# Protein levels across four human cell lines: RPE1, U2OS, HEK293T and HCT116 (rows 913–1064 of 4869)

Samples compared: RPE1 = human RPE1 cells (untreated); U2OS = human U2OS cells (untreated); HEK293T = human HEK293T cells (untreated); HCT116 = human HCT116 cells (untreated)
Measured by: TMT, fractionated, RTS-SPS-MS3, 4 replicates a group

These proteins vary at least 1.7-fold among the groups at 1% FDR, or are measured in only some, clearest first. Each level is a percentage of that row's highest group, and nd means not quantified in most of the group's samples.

CTSC (Dipeptidyl peptidase 1) [RPE1 = 100, U2OS = 39, HEK293T = 21, HCT116 = 19]
SEL1L3 (Protein sel-1 homolog 3) [RPE1 = 23, U2OS = 58, HEK293T = 15, HCT116 = 100]
CNPY4 (Protein canopy homolog 4) [RPE1 = 83, U2OS = 100, HEK293T = 46, HCT116 = 14]
RBPMS (RNA-binding protein with multiple splicing) [RPE1 = 100, U2OS = 15, HEK293T = 9, HCT116 = 8]
SLC1A4 (Neutral amino acid transporter A) [RPE1 = 41, U2OS = 100, HEK293T = 25, HCT116 = 17]
SDCCAG8 (Serologically defined colon cancer antigen 8) [RPE1 = 100, U2OS = 18, HEK293T = 49, HCT116 = 33]
RAB11FIP5 (Rab11 family-interacting protein 5) [RPE1 = 100, U2OS = 56, HEK293T = 21, HCT116 = 26]
ALDH2 (Aldehyde dehydrogenase, mitochondrial) [RPE1 = 19, U2OS = 92, HEK293T = 100, HCT116 = 50]
HABP4 (Intracellular hyaluronan-binding protein 4) [RPE1 = 100, U2OS = 18, HEK293T = 28, HCT116 = 51]
ARV1 (Protein ARV1) [RPE1 = 57, U2OS = 31, HEK293T = 100, HCT116 = 7]
UBTD1 (Ubiquitin domain-containing protein 1) [RPE1 = 100, U2OS = 39, HEK293T = 17, HCT116 = 16]
HMGA1 (High mobility group protein HMG-I/HMG-Y) [RPE1 = 72, U2OS = 63, HEK293T = 18, HCT116 = 100]
PAWR (PRKC apoptosis WT1 regulator protein) [RPE1 = 100, U2OS = 18, HEK293T = 25, HCT116 = 21]
FOXP1 (Forkhead box protein P1) [RPE1 = 100, U2OS = 40, HEK293T = 82, HCT116 = 11]
MTCL1 (Microtubule cross-linking factor 1) [RPE1 = 100, U2OS = 39, HEK293T = 18, HCT116 = 37]
BRSK2 (Serine/threonine-protein kinase BRSK2) [RPE1 = 14, U2OS = 13, HEK293T = 100, HCT116 = 49]
RRBP1 (Ribosome-binding protein 1) [RPE1 = 100, U2OS = 42, HEK293T = 19, HCT116 = 33]
HDAC7 (Histone deacetylase 7) [RPE1 = 87, U2OS = 100, HEK293T = 18, HCT116 = 20]
HELB (DNA helicase B) [RPE1 = 14, U2OS = 61, HEK293T = 100, HCT116 = 36]
OSBPL1A (Oxysterol-binding protein-related protein 1) [RPE1 = 100, U2OS = 25, HEK293T = 78, HCT116 = 15]
FAM3C (Protein FAM3C) [RPE1 = 51, U2OS = 21, HEK293T = 21, HCT116 = 100]
TNFRSF10D (Tumor necrosis factor receptor superfamily member 10D) [RPE1 = 100, U2OS = 13, HEK293T = 21, HCT116 = 86]
CPOX (Oxygen-dependent coproporphyrinogen-III oxidase, mitochondrial) [RPE1 = 17, U2OS = 22, HEK293T = 23, HCT116 = 100]
ARFGAP3 (ADP-ribosylation factor GTPase-activating protein 3) [RPE1 = 100, U2OS = 70, HEK293T = 38, HCT116 = 20]
TCIRG1 (V-type proton ATPase 116 kDa subunit a 3) [RPE1 = 14, U2OS = 100, HEK293T = 16, HCT116 = 30]
PSD3 (PH and SEC7 domain-containing protein 3) [RPE1 = 100, U2OS = 27, HEK293T = 17, HCT116 = 28]
TBC1D13 (TBC1 domain family member 13) [RPE1 = 72, U2OS = 78, HEK293T = 100, HCT116 = 17]
NOL3 (Nucleolar protein 3) [RPE1 = 94, U2OS = 46, HEK293T = 7, HCT116 = 100]
NUP210 (Nuclear pore membrane glycoprotein 210) [RPE1 = 43, U2OS = 19, HEK293T = 94, HCT116 = 100]
PUDP (Pseudouridine-5'-phosphatase) [RPE1 = 100, U2OS = 13, HEK293T = 37, HCT116 = 59]
F2R (Proteinase-activated receptor 1) [RPE1 = 70, U2OS = 100, HEK293T = 15, HCT116 = 23]
KCNAB2 (Voltage-gated potassium channel subunit beta-2) [RPE1 = 19, U2OS = 100, HEK293T = 29, HCT116 = 54]
S100A11 (Protein S100-A11) [RPE1 = 100, U2OS = 94, HEK293T = 14, HCT116 = 60]
HID1 (Protein HID1) [RPE1 = 14, U2OS = 15, HEK293T = 36, HCT116 = 100]
RPP25 (Ribonuclease P protein subunit p25) [RPE1 = 19, U2OS = 6, HEK293T = 100, HCT116 = 24]
LRRC20 (Leucine-rich repeat-containing protein 20) [RPE1 = 25, U2OS = 100, HEK293T = 12, HCT116 = 15]
GRIP1 (Glutamate receptor-interacting protein 1) [RPE1 = 32, U2OS = 100, HEK293T = 98, HCT116 = 15]
TRIO (Triple functional domain protein) [RPE1 = 100, U2OS = 84, HEK293T = 22, HCT116 = 33]
CREB5 (Cyclic AMP-responsive element-binding protein 5) [RPE1 = 40, U2OS = 100, HEK293T = 89, HCT116 = 17]
TPM4 (Tropomyosin alpha-4 chain) [RPE1 = 100, U2OS = 24, HEK293T = 15, HCT116 = 96]
RASSF2 (Ras association domain-containing protein 2) [RPE1 = 12, U2OS = 100, HEK293T = 52, HCT116 = 37]
SDF2 (Stromal cell-derived factor 2) [RPE1 = 100, U2OS = 71, HEK293T = 11, HCT116 = 40]
MICALL2 (MICAL-like protein 2) [RPE1 = 56, U2OS = 100, HEK293T = 14, HCT116 = 52]
FBLN1 (Fibulin-1) [RPE1 = 100, U2OS = 38, HEK293T = 16, HCT116 = 10]
ANK3 (Ankyrin-3) [RPE1 = 44, U2OS = 16, HEK293T = 100, HCT116 = 63]
TBC1D1 (TBC1 domain family member 1) [RPE1 = 53, U2OS = 100, HEK293T = 20, HCT116 = 38]
COL6A1 (Collagen alpha-1(VI) chain) [RPE1 = 18, U2OS = 100, HEK293T = 50, HCT116 = 56]
APOBEC3C (DNA dC->dU-editing enzyme APOBEC-3C) [RPE1 = 16, U2OS = 100, HEK293T = 36, HCT116 = 66]
TIMP3 (Metalloproteinase inhibitor 3) [RPE1 = 8, U2OS = 100, HEK293T = 16, HCT116 = 12]
GLA (Alpha-galactosidase A) [RPE1 = 13, U2OS = 20, HEK293T = 100, HCT116 = 24]
LAMB1 (Laminin subunit beta-1) [RPE1 = 100, U2OS = 39, HEK293T = 17, HCT116 = 22]
TUBA3C (Tubulin alpha-3C chain) [RPE1 = 49, U2OS = 100, HEK293T = 13, HCT116 = 17]
CEMIP2 (Cell surface hyaluronidase CEMIP2) [RPE1 = 100, U2OS = 89, HEK293T = 22, HCT116 = 24]
SATB1 (DNA-binding protein SATB1) [RPE1 = 20, U2OS = 32, HEK293T = 100, HCT116 = 12]
MAP7D2 (MAP7 domain-containing protein 2) [RPE1 = 19, U2OS = 17, HEK293T = 100, HCT116 = 13]
RASA4 (Ras GTPase-activating protein 4) [RPE1 = 34, U2OS = 100, HEK293T = 22, HCT116 = 16]
SELENBP1 (Methanethiol oxidase) [RPE1 = 13, U2OS = 63, HEK293T = 100, HCT116 = 12]
ASAP2 (Arf-GAP with SH3 domain, ANK repeat and PH domain-containing protein 2) [RPE1 = 100, U2OS = 15, HEK293T = 23, HCT116 = 31]
REEP6 (Receptor expression-enhancing protein 6) [RPE1 = 15, U2OS = 23, HEK293T = 27, HCT116 = 100]
RO60 (RNA-binding protein RO60) [RPE1 = 81, U2OS = 22, HEK293T = 100, HCT116 = 97]
PLSCR3 (Phospholipid scramblase 3) [RPE1 = 100, U2OS = 49, HEK293T = 14, HCT116 = 28]
MICALL1 (MICAL-like protein 1) [RPE1 = 77, U2OS = 100, HEK293T = 62, HCT116 = 19]
SSH1 (Protein phosphatase Slingshot homolog 1) [RPE1 = 100, U2OS = 43, HEK293T = 18, HCT116 = 60]
PLA2G15 (Lysosomal phospholipase A and acyltransferase) [RPE1 = 100, U2OS = 48, HEK293T = 31, HCT116 = 19]
BCL2L1 (Bcl-2-like protein 1) [RPE1 = 74, U2OS = 100, HEK293T = 17, HCT116 = 93]
DPYSL4 (Dihydropyrimidinase-related protein 4) [RPE1 = 28, U2OS = 100, HEK293T = 68, HCT116 = 17]
ABLIM1 (Actin-binding LIM protein 1) [RPE1 = 22, U2OS = 100, HEK293T = 17, HCT116 = 34]
LZTFL1 (Leucine zipper transcription factor-like protein 1) [RPE1 = 21, U2OS = 56, HEK293T = 100, HCT116 = 44]
FAM120C (Constitutive coactivator of PPAR-gamma-like protein 2) [RPE1 = 100, U2OS = 21, HEK293T = 41, HCT116 = 15]
MMAB (Corrinoid adenosyltransferase MMAB) [RPE1 = 49, U2OS = 15, HEK293T = 100, HCT116 = 29]
ZNF711 (Zinc finger protein 711) [RPE1 = 7, U2OS = 74, HEK293T = 100, HCT116 = 60]
DSG2 (Desmoglein-2) [RPE1 = 64, U2OS = 22, HEK293T = 68, HCT116 = 100]
BICC1 (Protein bicaudal C homolog 1) [RPE1 = 100, U2OS = 28, HEK293T = 20, HCT116 = 12]
NAV3 (Neuron navigator 3) [RPE1 = 89, U2OS = 100, HEK293T = 12, HCT116 = 48]
PLEKHO1 (Pleckstrin homology domain-containing family O member 1) [RPE1 = 99, U2OS = 51, HEK293T = 100, HCT116 = 13]
TTC39A (Tetratricopeptide repeat protein 39A) [RPE1 = 14, U2OS = 45, HEK293T = 47, HCT116 = 100]
JUNB (Transcription factor JunB) [RPE1 = 88, U2OS = 50, HEK293T = 15, HCT116 = 100]
SIAE (Sialate O-acetylesterase) [RPE1 = 51, U2OS = 14, HEK293T = 28, HCT116 = 100]
PPM1D (Protein phosphatase 1D) [RPE1 = 15, U2OS = 100, HEK293T = 33, HCT116 = 77]
BCL9L (B-cell CLL/lymphoma 9-like protein) [RPE1 = 99, U2OS = 93, HEK293T = 19, HCT116 = 100]
MYO1C (Unconventional myosin-Ic) [RPE1 = 100, U2OS = 82, HEK293T = 23, HCT116 = 65]
TRIM21 (E3 ubiquitin-protein ligase TRIM21) [RPE1 = 77, U2OS = 100, HEK293T = 20, HCT116 = 49]
LTBP1 (Latent-transforming growth factor beta-binding protein 1) [RPE1 = 100, U2OS = 80, HEK293T = 45, HCT116 = 14]
MAN2A1 (Alpha-mannosidase 2) [RPE1 = 100, U2OS = 48, HEK293T = 19, HCT116 = 32]
KLHL5 (Kelch-like protein 5) [RPE1 = 100, U2OS = 63, HEK293T = 18, HCT116 = 19]
CLIC4 (Chloride intracellular channel protein 4) [RPE1 = 100, U2OS = 83, HEK293T = 21, HCT116 = 24]
AGPAT3 (1-acyl-sn-glycerol-3-phosphate acyltransferase gamma) [RPE1 = 100, U2OS = 14, HEK293T = 51, HCT116 = 53]
MINDY1 (Ubiquitin carboxyl-terminal hydrolase MINDY-1) [RPE1 = 51, U2OS = 49, HEK293T = 100, HCT116 = 9]
TCP11L1 (T-complex protein 11-like protein 1) [RPE1 = 52, U2OS = 100, HEK293T = 40, HCT116 = 19]
PPM1E (Protein phosphatase 1E) [RPE1 = 15, U2OS = 35, HEK293T = 100, HCT116 = 13]
TBC1D8B (TBC1 domain family member 8B) [RPE1 = 87, U2OS = 15, HEK293T = 31, HCT116 = 100]
DPP4 (Dipeptidyl peptidase 4) [RPE1 = 100, U2OS = 30, HEK293T = 14, HCT116 = 40]
COL18A1 (Collagen alpha-1(XVIII) chain) [RPE1 = 38, U2OS = 15, HEK293T = 70, HCT116 = 100]
IQGAP3 (Ras GTPase-activating-like protein IQGAP3) [RPE1 = 100, U2OS = 60, HEK293T = 25, HCT116 = 23]
GXYLT1 (Glucoside xylosyltransferase 1) [RPE1 = 46, U2OS = 100, HEK293T = 47, HCT116 = 19]
HEXB (Beta-hexosaminidase subunit beta) [RPE1 = 100, U2OS = 18, HEK293T = 40, HCT116 = 68]
ACTR3B (Actin-related protein 3B) [RPE1 = 21, U2OS = 12, HEK293T = 100, HCT116 = 63]
GTF2I (General transcription factor II-I) [RPE1 = 63, U2OS = 23, HEK293T = 100, HCT116 = 66]
MYD88 (Myeloid differentiation primary response protein MyD88) [RPE1 = 100, U2OS = 82, HEK293T = 23, HCT116 = 97]
DGLUCY (D-glutamate cyclase, mitochondrial) [RPE1 = 33, U2OS = 21, HEK293T = 22, HCT116 = 100]
ENDOD1 (Endonuclease domain-containing 1 protein) [RPE1 = 100, U2OS = 60, HEK293T = 23, HCT116 = 87]
PNMA8A (Paraneoplastic antigen-like protein 8A) [RPE1 = 4, U2OS = 6, HEK293T = 100, HCT116 = 3]
TGFB1 (Transforming growth factor beta-1 proprotein) [RPE1 = 100, U2OS = 90, HEK293T = 23, HCT116 = 29]
SEPTIN9 (Septin-9) [RPE1 = 100, U2OS = 55, HEK293T = 23, HCT116 = 68]
DDAH2 (Putative hydrolase DDAH2) [RPE1 = 63, U2OS = 100, HEK293T = 14, HCT116 = 18]
ARVCF (Splicing regulator ARVCF) [RPE1 = 20, U2OS = 100, HEK293T = 24, HCT116 = 30]
ELOVL1 (Very long chain fatty acid elongase 1) [RPE1 = 100, U2OS = 85, HEK293T = 17, HCT116 = 32]
GALNT2 (Polypeptide N-acetylgalactosaminyltransferase 2) [RPE1 = 100, U2OS = 65, HEK293T = 38, HCT116 = 21]
TMEM102 (Transmembrane protein 102) [RPE1 = 52, U2OS = 12, HEK293T = 100, HCT116 = 81]
GNG12 (Guanine nucleotide-binding protein G(I)/G(S)/G(O) subunit gamma-12) [RPE1 = 100, U2OS = 57, HEK293T = 16, HCT116 = 19]
TARS2 (Threonine--tRNA ligase, mitochondrial) [RPE1 = 29, U2OS = 41, HEK293T = 100, HCT116 = 20]
CHML (Rab proteins geranylgeranyltransferase component A 2) [RPE1 = 68, U2OS = 100, HEK293T = 51, HCT116 = 20]
ARHGAP12 (Rho GTPase-activating protein 12) [RPE1 = 33, U2OS = 42, HEK293T = 23, HCT116 = 100]
CYB561 (Transmembrane ascorbate-dependent reductase CYB561) [RPE1 = 49, U2OS = 60, HEK293T = 17, HCT116 = 100]
FRAS1 (Extracellular matrix organizing protein FRAS1) [RPE1 = 20, U2OS = 35, HEK293T = 26, HCT116 = 100]
DFFB (DNA fragmentation factor subunit beta) [RPE1 = 19, U2OS = 16, HEK293T = 96, HCT116 = 100]
DST (Dystonin) [RPE1 = 100, U2OS = 63, HEK293T = 24, HCT116 = 30]
PLEKHA6 (Pleckstrin homology domain-containing family A member 6) [RPE1 = 100, U2OS = 23, HEK293T = 15, HCT116 = 38]
AAMDC (Mth938 domain-containing protein) [RPE1 = 52, U2OS = 65, HEK293T = 100, HCT116 = 19]
CAPN1 (Calpain-1 catalytic subunit) [RPE1 = 56, U2OS = 41, HEK293T = 23, HCT116 = 100]
PHLDB2 (Pleckstrin homology-like domain family B member 2) [RPE1 = 88, U2OS = 84, HEK293T = 22, HCT116 = 100]
LPIN1 (Phosphatidate phosphatase LPIN1) [RPE1 = 83, U2OS = 100, HEK293T = 17, HCT116 = 17]
CAMSAP3 (Calmodulin-regulated spectrin-associated protein 3) [RPE1 = 20, U2OS = 23, HEK293T = 100, HCT116 = 74]
JUND (Transcription factor JunD) [RPE1 = 100, U2OS = 62, HEK293T = 19, HCT116 = 59]
ABCB6 (ATP-binding cassette sub-family B member 6) [RPE1 = 100, U2OS = 7, HEK293T = 47, HCT116 = 78]
XXYLT1 (Xyloside xylosyltransferase 1) [RPE1 = 94, U2OS = 23, HEK293T = 100, HCT116 = 52]
CDC7 (Cell division cycle 7-related protein kinase) [RPE1 = 20, U2OS = 37, HEK293T = 100, HCT116 = 45]
NFKB2 (Nuclear factor NF-kappa-B p100 subunit) [RPE1 = 78, U2OS = 84, HEK293T = 23, HCT116 = 100]
HOXA5 (Homeobox protein Hox-A5) [RPE1 = 7, U2OS = 13, HEK293T = 100, HCT116 = 10]
CD82 (CD82 antigen) [RPE1 = 100, U2OS = 79, HEK293T = 14, HCT116 = 20]
CORO1C (Coronin-1C) [RPE1 = 100, U2OS = 50, HEK293T = 23, HCT116 = 28]
CCDC102A (Coiled-coil domain-containing protein 102A) [RPE1 = 37, U2OS = 100, HEK293T = 47, HCT116 = 16]
PITPNM1 (Membrane-associated phosphatidylinositol transfer protein 1) [RPE1 = 100, U2OS = 48, HEK293T = 16, HCT116 = 69]
MRI1 (Methylthioribose-1-phosphate isomerase) [RPE1 = 37, U2OS = 24, HEK293T = 100, HCT116 = 22]
MAGED2 (Melanoma-associated antigen D2) [RPE1 = 42, U2OS = 100, HEK293T = 46, HCT116 = 20]
PURB (Transcriptional regulator protein Pur-beta) [RPE1 = 70, U2OS = 100, HEK293T = 20, HCT116 = 22]
DNAJB2 (DnaJ homolog subfamily B member 2) [RPE1 = 61, U2OS = 100, HEK293T = 17, HCT116 = 26]
PBX3 (Pre-B-cell leukemia transcription factor 3) [RPE1 = 16, U2OS = 23, HEK293T = 100, HCT116 = 12]
SERPINE2 (Glia-derived nexin) [RPE1 = 85, U2OS = 63, HEK293T = 20, HCT116 = 100]
ANXA6 (Annexin A6) [RPE1 = 100, U2OS = 45, HEK293T = 29, HCT116 = 21]
BTN2A1 (Butyrophilin subfamily 2 member A1) [RPE1 = 90, U2OS = 59, HEK293T = 100, HCT116 = 21]
SCARF2 (Scavenger receptor class F member 2) [RPE1 = 82, U2OS = 100, HEK293T = 48, HCT116 = 13]
USP42 (Ubiquitin carboxyl-terminal hydrolase 42) [RPE1 = 21, U2OS = 100, HEK293T = 32, HCT116 = 30]
NQO2 (Ribosyldihydronicotinamide dehydrogenase [quinone]) [RPE1 = 100, U2OS = 21, HEK293T = 98, HCT116 = 65]
SLC38A1 (Sodium-coupled neutral amino acid symporter 1) [RPE1 = 30, U2OS = 18, HEK293T = 51, HCT116 = 100]
FKBP10 (Peptidyl-prolyl cis-trans isomerase FKBP10) [RPE1 = 100, U2OS = 73, HEK293T = 51, HCT116 = 21]
NCOR2 (Nuclear receptor corepressor 2) [RPE1 = 100, U2OS = 97, HEK293T = 23, HCT116 = 43]
NVL (Nuclear valosin-containing protein-like) [RPE1 = 28, U2OS = 24, HEK293T = 100, HCT116 = 26]
GLI2 (Zinc finger protein GLI2) [RPE1 = 35, U2OS = 100, HEK293T = 23, HCT116 = 17]
ATP13A1 (Endoplasmic reticulum transmembrane helix translocase) [RPE1 = 100, U2OS = 22, HEK293T = 47, HCT116 = 66]
GPX8 (Probable glutathione peroxidase 8) [RPE1 = 100, U2OS = 78, HEK293T = 23, HCT116 = 42]
PRAG1 (Inactive tyrosine-protein kinase PRAG1) [RPE1 = 30, U2OS = 76, HEK293T = 15, HCT116 = 100]